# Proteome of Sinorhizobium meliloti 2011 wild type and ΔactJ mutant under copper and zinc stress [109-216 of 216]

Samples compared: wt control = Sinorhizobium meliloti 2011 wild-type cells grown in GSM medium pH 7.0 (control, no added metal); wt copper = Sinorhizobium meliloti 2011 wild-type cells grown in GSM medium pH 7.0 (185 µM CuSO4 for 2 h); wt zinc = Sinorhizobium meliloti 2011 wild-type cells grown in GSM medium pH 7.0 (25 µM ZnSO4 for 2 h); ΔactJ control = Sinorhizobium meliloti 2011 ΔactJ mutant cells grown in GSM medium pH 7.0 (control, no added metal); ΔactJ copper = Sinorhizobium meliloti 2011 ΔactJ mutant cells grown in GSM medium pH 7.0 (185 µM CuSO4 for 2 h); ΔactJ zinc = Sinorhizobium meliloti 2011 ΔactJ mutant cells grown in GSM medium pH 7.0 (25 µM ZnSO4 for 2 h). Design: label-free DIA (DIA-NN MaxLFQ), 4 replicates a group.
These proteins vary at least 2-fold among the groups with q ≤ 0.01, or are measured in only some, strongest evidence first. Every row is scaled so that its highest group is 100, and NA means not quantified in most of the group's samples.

groES5 – Co-chaperonin GroES 5 | wt control = 44, wt copper = 48, wt zinc = 49, ΔactJ control = 49, ΔactJ copper = 100, ΔactJ zinc = 47
SMc02282 – Copper-containing oxidoreductase | wt control = NA, wt copper = 28, wt zinc = NA, ΔactJ control = NA, ΔactJ copper = 100, ΔactJ zinc = NA
msrB1 – Peptide methionine sulfoxide reductase MsrB 1 | wt control = 29, wt copper = 69, wt zinc = 34, ΔactJ control = 39, ΔactJ copper = 100, ΔactJ zinc = 37
SMc01107 – DUF1150 family protein | wt control = 21, wt copper = 100, wt zinc = 41, ΔactJ control = 37, ΔactJ copper = 88, ΔactJ zinc = 17
cheA – Chemotaxis protein CheA | wt control = 36, wt copper = 80, wt zinc = 35, ΔactJ control = 54, ΔactJ copper = 100, ΔactJ zinc = 48
SM_b21456 – Uncharacterized protein | wt control = 27, wt copper = 80, wt zinc = 100, ΔactJ control = 29, ΔactJ copper = 83, ΔactJ zinc = 58
SMc02351 – Globin | wt control = 42, wt copper = 75, wt zinc = 45, ΔactJ control = 46, ΔactJ copper = 100, ΔactJ zinc = 39
SMa1043 – Copper-binding protein | wt control = 43, wt copper = 57, wt zinc = 55, ΔactJ control = 40, ΔactJ copper = 100, ΔactJ zinc = 47
mcpU – Probable chemoreceptor (Methyl-accepting chemotaxis) transmembrane protein | wt control = 18, wt copper = 62, wt zinc = NA, ΔactJ control = 65, ΔactJ copper = 100, ΔactJ zinc = 29
SMc00083 – Lipoprotein | wt control = 100, wt copper = 32, wt zinc = 86, ΔactJ control = 95, ΔactJ copper = 19, ΔactJ zinc = 97
cyoA – Ubiquinol oxidase polypeptide II | wt control = 46, wt copper = 33, wt zinc = 68, ΔactJ control = 50, ΔactJ copper = 50, ΔactJ zinc = 100
SMc04163 – Transcription regulator lysR family | wt control = 47, wt copper = 100, wt zinc = 53, ΔactJ control = 43, ΔactJ copper = 64, ΔactJ zinc = 44
nadA – Quinolinate synthase | wt control = 49, wt copper = 73, wt zinc = 53, ΔactJ control = 54, ΔactJ copper = 100, ΔactJ zinc = 61
SMc01093 – Esterase/lipase | wt control = 31, wt copper = 100, wt zinc = 59, ΔactJ control = 31, ΔactJ copper = 85, ΔactJ zinc = 42
flaB – Flagellin B | wt control = 59, wt copper = 100, wt zinc = 43, ΔactJ control = 67, ΔactJ copper = 94, ΔactJ zinc = 45
flaC – Flagellin C | wt control = 58, wt copper = 100, wt zinc = 47, ΔactJ control = 59, ΔactJ copper = 92, ΔactJ zinc = 32
SMa0320 – Short chain alcohol dehydrogenase-related dehydrogenase | wt control = 59, wt copper = 39, wt zinc = 100, ΔactJ control = 58, ΔactJ copper = 51, ΔactJ zinc = 93
SM_b20727 – Twin-arginine translocation signal domain-containing protein | wt control = NA, wt copper = 100, wt zinc = NA, ΔactJ control = NA, ΔactJ copper = 72, ΔactJ zinc = 31
SMa1147 – UspA domain-containing protein | wt control = 48, wt copper = 59, wt zinc = 74, ΔactJ control = 45, ΔactJ copper = 100, ΔactJ zinc = 67
SMc03057 – Conserved hypothetical transmembrane protein | wt control = 54, wt copper = 33, wt zinc = 54, ΔactJ control = 80, ΔactJ copper = 25, ΔactJ zinc = 100
thuK – ThuK ABC transporter, ATP-binding protein | wt control = 84, wt copper = 46, wt zinc = 65, ΔactJ control = 100, ΔactJ copper = 55, ΔactJ zinc = 77
SMa1126 – Zinc metalloprotease | wt control = 36, wt copper = 46, wt zinc = 84, ΔactJ control = 44, ΔactJ copper = 100, ΔactJ zinc = 76
SM_b20573 – FMN reductase | wt control = 29, wt copper = 100, wt zinc = 39, ΔactJ control = 36, ΔactJ copper = 64, ΔactJ zinc = 40
fixP – Cbb3-type cytochrome c oxidase subunit FixP | wt control = NA, wt copper = 100, wt zinc = 28, ΔactJ control = NA, ΔactJ copper = 36, ΔactJ zinc = 19
exoK – Endo-1,3-1,4-beta-glycanase ExoK | wt control = 69, wt copper = 52, wt zinc = 100, ΔactJ control = 77, ΔactJ copper = 42, ΔactJ zinc = 91
SMc04336 – Lectin-like protein BA14k | wt control = 92, wt copper = 36, wt zinc = 83, ΔactJ control = 100, ΔactJ copper = 32, ΔactJ zinc = 91
acpXL – Acyl carrier protein AcpXL | wt control = 51, wt copper = 99, wt zinc = 72, ΔactJ control = 42, ΔactJ copper = 100, ΔactJ zinc = 69
SMc04059 – VWFA domain-containing protein | wt control = 40, wt copper = 78, wt zinc = 51, ΔactJ control = 57, ΔactJ copper = 100, ΔactJ zinc = 60
SM_b21516 – YkuD domain-containing protein | wt control = 47, wt copper = 50, wt zinc = 100, ΔactJ control = 48, ΔactJ copper = 56, ΔactJ zinc = 86
SMc04226 – Serine protease inhibitor | wt control = 100, wt copper = 34, wt zinc = 74, ΔactJ control = 90, ΔactJ copper = 37, ΔactJ zinc = 72
SMc01723 – Hypothetical transmembrane protein | wt control = 100, wt copper = 42, wt zinc = 85, ΔactJ control = 93, ΔactJ copper = 42, ΔactJ zinc = 99
SMc03251 – DUF1611 domain-containing protein | wt control = 45, wt copper = 70, wt zinc = 56, ΔactJ control = 40, ΔactJ copper = 100, ΔactJ zinc = 55
SM_b21604 – Sugar uptake ABC transporter periplasmic solute-binding protein | wt control = 90, wt copper = 49, wt zinc = 80, ΔactJ control = 100, ΔactJ copper = 62, ΔactJ zinc = 79
SMa0025 – Transglutaminase-like domain-containing protein | wt control = 100, wt copper = 35, wt zinc = 88, ΔactJ control = 86, ΔactJ copper = 47, ΔactJ zinc = 72
atpI – F0F1 ATP synthase, subunit I transmembrane protein | wt control = 56, wt copper = 79, wt zinc = 100, ΔactJ control = 38, ΔactJ copper = 50, ΔactJ zinc = 63
SMc02600 – Hypothetical transmembrane protein | wt control = 88, wt copper = 72, wt zinc = 94, ΔactJ control = 100, ΔactJ copper = 47, ΔactJ zinc = 91
SMc03103 – Carbon monoxide dehydrogenase medium subunit transmembrane protein | wt control = 56, wt copper = 38, wt zinc = 100, ΔactJ control = 62, ΔactJ copper = 50, ΔactJ zinc = 99
SM_b21441 – CBS domain-containing protein | wt control = 65, wt copper = NA, wt zinc = 100, ΔactJ control = 55, ΔactJ copper = NA, ΔactJ zinc = 47
SMc01658 – Ferric iron reductase | wt control = 89, wt copper = 60, wt zinc = 47, ΔactJ control = 100, ΔactJ copper = 47, ΔactJ zinc = 50
exsC – 6-carboxy-5,6,7,8-tetrahydropterin synthase | wt control = 100, wt copper = 58, wt zinc = 41, ΔactJ control = 98, ΔactJ copper = 67, ΔactJ zinc = 33
cheW – Chemotaxis protein CheW | wt control = 22, wt copper = 73, wt zinc = 37, ΔactJ control = 47, ΔactJ copper = 100, ΔactJ zinc = 39
SMc00346 – Hypothetical transmembrane protein | wt control = 48, wt copper = 45, wt zinc = 86, ΔactJ control = 57, ΔactJ copper = 35, ΔactJ zinc = 100
exoO – Succinoglycan biosynthesis protein ExoO | wt control = 46, wt copper = 21, wt zinc = 85, ΔactJ control = 100, ΔactJ copper = NA, ΔactJ zinc = 96
SMc00030 – DUF5666 domain-containing protein | wt control = 56, wt copper = 43, wt zinc = 100, ΔactJ control = 54, ΔactJ copper = 40, ΔactJ zinc = 73
flaD – Flagellin D | wt control = 64, wt copper = 100, wt zinc = 49, ΔactJ control = 77, ΔactJ copper = 91, ΔactJ zinc = 58
gfa – Glutathione-dependent formaldehyde-activating enzyme | wt control = 61, wt copper = 46, wt zinc = 92, ΔactJ control = 70, ΔactJ copper = 49, ΔactJ zinc = 100
cgmA – Putative cyclic beta-1,2-glucan modification protein | wt control = 42, wt copper = 72, wt zinc = 73, ΔactJ control = 51, ΔactJ copper = 100, ΔactJ zinc = 78
fliM – Flagellar motor switch protein FliM | wt control = 47, wt copper = 100, wt zinc = 48, ΔactJ control = 63, ΔactJ copper = 99, ΔactJ zinc = 43
SMc02177 – FecR protein domain-containing protein | wt control = 45, wt copper = 100, wt zinc = 31, ΔactJ control = 41, ΔactJ copper = 78, ΔactJ zinc = 46
fliN – Flagellar motor switch protein FliN | wt control = 47, wt copper = 87, wt zinc = 41, ΔactJ control = 60, ΔactJ copper = 100, ΔactJ zinc = 61
SM_b21504 – Chitooligosaccharide deacetylase | wt control = 88, wt copper = 59, wt zinc = 100, ΔactJ control = 89, ΔactJ copper = 40, ΔactJ zinc = 96
fadL – Long-chain fatty acid transport protein | wt control = 100, wt copper = 67, wt zinc = 99, ΔactJ control = 63, ΔactJ copper = 48, ΔactJ zinc = 79
pqqC – Pyrroloquinoline-quinone synthase | wt control = 100, wt copper = 44, wt zinc = 93, ΔactJ control = 93, ΔactJ copper = 51, ΔactJ zinc = 70
R01728 – UPF0758 protein R01728 | wt control = 54, wt copper = 88, wt zinc = 88, ΔactJ control = 44, ΔactJ copper = 100, ΔactJ zinc = 94
SM_b21115 – Response regulator protein | wt control = 36, wt copper = 54, wt zinc = 47, ΔactJ control = 67, ΔactJ copper = 100, ΔactJ zinc = 72
SMc04046 – CENP-V/GFA domain-containing protein | wt control = 65, wt copper = 49, wt zinc = 100, ΔactJ control = 76, ΔactJ copper = 53, ΔactJ zinc = 100
dnaA – Chromosomal replication initiator protein DnaA | wt control = 68, wt copper = 58, wt zinc = 51, ΔactJ control = 100, ΔactJ copper = 44, ΔactJ zinc = 60
smoE – C6 polyol ABC transporter, periplasmic solute-binding component | wt control = 58, wt copper = 49, wt zinc = 100, ΔactJ control = 61, ΔactJ copper = 52, ΔactJ zinc = 99
RA0666 – Uncharacterized protein RA0666 | wt control = 44, wt copper = 100, wt zinc = 96, ΔactJ control = 35, ΔactJ copper = 95, ΔactJ zinc = 60
fixG – Nitrogen fixation protein FixG | wt control = NA, wt copper = NA, wt zinc = 47, ΔactJ control = NA, ΔactJ copper = 100, ΔactJ zinc = 57
SMc03999 – DUF465 domain-containing protein | wt control = 40, wt copper = 65, wt zinc = 62, ΔactJ control = 58, ΔactJ copper = 100, ΔactJ zinc = 59
flaA – Flagellin A | wt control = 60, wt copper = 100, wt zinc = 48, ΔactJ control = 74, ΔactJ copper = 100, ΔactJ zinc = 59
SM_b21154 – VOC domain-containing protein | wt control = 94, wt copper = 98, wt zinc = 94, ΔactJ control = 84, ΔactJ copper = 100, ΔactJ zinc = 49
SMc00657 – DUF1153 domain-containing protein | wt control = 54, wt copper = 100, wt zinc = 38, ΔactJ control = 64, ΔactJ copper = 71, ΔactJ zinc = 51
mnmA – tRNA-specific 2-thiouridylase MnmA | wt control = 85, wt copper = 52, wt zinc = 76, ΔactJ control = 100, ΔactJ copper = 48, ΔactJ zinc = 76
SM_b20881 – Conserved hypothetical exported protein | wt control = 36, wt copper = 40, wt zinc = 52, ΔactJ control = 38, ΔactJ copper = 100, ΔactJ zinc = 43
SM_b20824 – Glycosyltransferase involved in capsule biosynthesis | wt control = 37, wt copper = 100, wt zinc = 40, ΔactJ control = 84, ΔactJ copper = 71, ΔactJ zinc = 79
SM_b20264 – Amino acid ABC transporter permease protein | wt control = 36, wt copper = 93, wt zinc = 75, ΔactJ control = 99, ΔactJ copper = 100, ΔactJ zinc = 99
adhA – Alcohol dehydrogenase | wt control = 50, wt copper = 61, wt zinc = 87, ΔactJ control = 41, ΔactJ copper = 100, ΔactJ zinc = 83
SMc00548 – Conserved hypothetical signal peptide protein | wt control = 52, wt copper = 53, wt zinc = 83, ΔactJ control = 48, ΔactJ copper = 48, ΔactJ zinc = 100
SMa0541 – PRC-barrel domain-containing protein | wt control = 88, wt copper = NA, wt zinc = 100, ΔactJ control = 83, ΔactJ copper = NA, ΔactJ zinc = 48
SMc00795 – Glycine zipper domain-containing protein | wt control = 94, wt copper = 43, wt zinc = 67, ΔactJ control = 100, ΔactJ copper = 34, ΔactJ zinc = 84
SMc02054 – Conserved hypothetical transmembrane protein | wt control = 39, wt copper = 99, wt zinc = 34, ΔactJ control = 44, ΔactJ copper = 100, ΔactJ zinc = 56
bla – beta-lactamase | wt control = 57, wt copper = 37, wt zinc = 98, ΔactJ control = 59, ΔactJ copper = 58, ΔactJ zinc = 100
SMc02441 – DUF1178 family protein | wt control = 47, wt copper = 68, wt zinc = 47, ΔactJ control = 41, ΔactJ copper = 100, ΔactJ zinc = 58
SMc03799 – CobW C-terminal domain-containing protein | wt control = NA, wt copper = 100, wt zinc = NA, ΔactJ control = NA, ΔactJ copper = 41, ΔactJ zinc = NA
SMc03023 – DUF1217 domain-containing protein | wt control = 69, wt copper = 95, wt zinc = 66, ΔactJ control = 67, ΔactJ copper = 100, ΔactJ zinc = 43
SM_b20181 – ABC transporter periplasmic solute-binding protein | wt control = 87, wt copper = 34, wt zinc = 100, ΔactJ control = 87, ΔactJ copper = 76, ΔactJ zinc = 80
SMc01824 – N-acetyltransferase domain-containing protein | wt control = 79, wt copper = 40, wt zinc = 100, ΔactJ control = 71, ΔactJ copper = 51, ΔactJ zinc = 96
flgL – Flagellin | wt control = 73, wt copper = 86, wt zinc = 49, ΔactJ control = 57, ΔactJ copper = 100, ΔactJ zinc = 43
SMc02247 – Conserved hypothetical signal peptide protein | wt control = 95, wt copper = 50, wt zinc = 100, ΔactJ control = 69, ΔactJ copper = 43, ΔactJ zinc = 76
SM_b20626 – Transcriptional regulator, AraC family protein | wt control = 48, wt copper = 91, wt zinc = 48, ΔactJ control = 63, ΔactJ copper = 100, ΔactJ zinc = 66
SMc00655 – Flagellar export protein FliJ | wt control = 64, wt copper = 88, wt zinc = 59, ΔactJ control = 72, ΔactJ copper = 100, ΔactJ zinc = 43
ragA – Probable response regulator | wt control = 43, wt copper = 100, wt zinc = 56, ΔactJ control = NA, ΔactJ copper = NA, ΔactJ zinc = NA
SMc00922 – Probable cytosine/uracil/thiamine/allantoin permease | wt control = 64, wt copper = 100, wt zinc = 55, ΔactJ control = 34, ΔactJ copper = 91, ΔactJ zinc = 77
SM_b20619 – Probable transcriptional regulator | wt control = 73, wt copper = 47, wt zinc = 100, ΔactJ control = 92, ΔactJ copper = 35, ΔactJ zinc = 70
SMa2037 – Oxidoreductase | wt control = 47, wt copper = 77, wt zinc = 65, ΔactJ control = 54, ΔactJ copper = 100, ΔactJ zinc = 74
SMa2207 – ABC transporter, ATP-binding protein | wt control = 38, wt copper = 44, wt zinc = 50, ΔactJ control = 95, ΔactJ copper = 67, ΔactJ zinc = 100
SMc00986 – DUF1217 domain-containing protein | wt control = 59, wt copper = 89, wt zinc = 52, ΔactJ control = 46, ΔactJ copper = 100, ΔactJ zinc = 34
mexE1 – Multidrug efflux system transmembrane protein | wt control = NA, wt copper = 80, wt zinc = 100, ΔactJ control = NA, ΔactJ copper = 80, ΔactJ zinc = 38
SMc04338 – Hypothetical transmembrane protein | wt control = 100, wt copper = 40, wt zinc = 70, ΔactJ control = 66, ΔactJ copper = 62, ΔactJ zinc = 68
SMc00812 – VOC domain-containing protein | wt control = 53, wt copper = 37, wt zinc = 100, ΔactJ control = 88, ΔactJ copper = 52, ΔactJ zinc = 52
mcpW – Probable methyl accepting chemotaxis transmembrane protein | wt control = 72, wt copper = 99, wt zinc = 46, ΔactJ control = 93, ΔactJ copper = 100, ΔactJ zinc = 64
xdhA2 – Xanthine dehydrogenase | wt control = 39, wt copper = 65, wt zinc = 91, ΔactJ control = 85, ΔactJ copper = 92, ΔactJ zinc = 100
fixI – Nitrogen fixation protein FixI | wt control = 48, wt copper = 78, wt zinc = 64, ΔactJ control = 44, ΔactJ copper = 100, ΔactJ zinc = 94
SMc03970 – Zn-dependent hydrolase | wt control = 100, wt copper = 45, wt zinc = 64, ΔactJ control = 60, ΔactJ copper = 93, ΔactJ zinc = 41
SMa2041 – Oxidoreductase | wt control = 64, wt copper = 64, wt zinc = 81, ΔactJ control = 42, ΔactJ copper = 100, ΔactJ zinc = 90
nosF – NosF ATPase | wt control = 47, wt copper = 73, wt zinc = 96, ΔactJ control = 44, ΔactJ copper = 89, ΔactJ zinc = 100
ecnA – Entericidin A | wt control = 88, wt copper = 54, wt zinc = 100, ΔactJ control = 82, ΔactJ copper = 46, ΔactJ zinc = 81
SMa1507 – ABC transporter substrate-binding protein PnrA-like domain-containing protein | wt control = 92, wt copper = 42, wt zinc = 100, ΔactJ control = 88, ΔactJ copper = 47, ΔactJ zinc = 95
hemN – Coproporphyrinogen-III oxidase | wt control = NA, wt copper = NA, wt zinc = 45, ΔactJ control = NA, ΔactJ copper = 100, ΔactJ zinc = 63
SMc04339 – Methylene-tetrahydrofolate reductase C-terminal domain-containing protein | wt control = 43, wt copper = 57, wt zinc = 57, ΔactJ control = 69, ΔactJ copper = 75, ΔactJ zinc = 100
SMc03792 – DUF1737 domain-containing protein | wt control = 100, wt copper = 41, wt zinc = 76, ΔactJ control = 88, ΔactJ copper = 47, ΔactJ zinc = 85
SMc01420 – Transmembrane regulator (Anti-sigma factor) | wt control = 87, wt copper = 51, wt zinc = 90, ΔactJ control = 84, ΔactJ copper = 44, ΔactJ zinc = 100
SM_b20620 – Sugar ABC transporter | wt control = 55, wt copper = 49, wt zinc = 79, ΔactJ control = 88, ΔactJ copper = 57, ΔactJ zinc = 100
SMc03974 – 5-formyltetrahydrofolate cyclo-ligase | wt control = 78, wt copper = 55, wt zinc = 83, ΔactJ control = 100, ΔactJ copper = 48, ΔactJ zinc = 96
SMc03176 – Metallo-beta-lactamase domain-containing protein | wt control = 95, wt copper = 49, wt zinc = 96, ΔactJ control = 100, ΔactJ copper = 49, ΔactJ zinc = 75
SMc00148 – Pyridoxamine 5'-phosphate oxidase putative domain-containing protein | wt control = 100, wt copper = 90, wt zinc = 50, ΔactJ control = 99, ΔactJ copper = 90, ΔactJ zinc = 62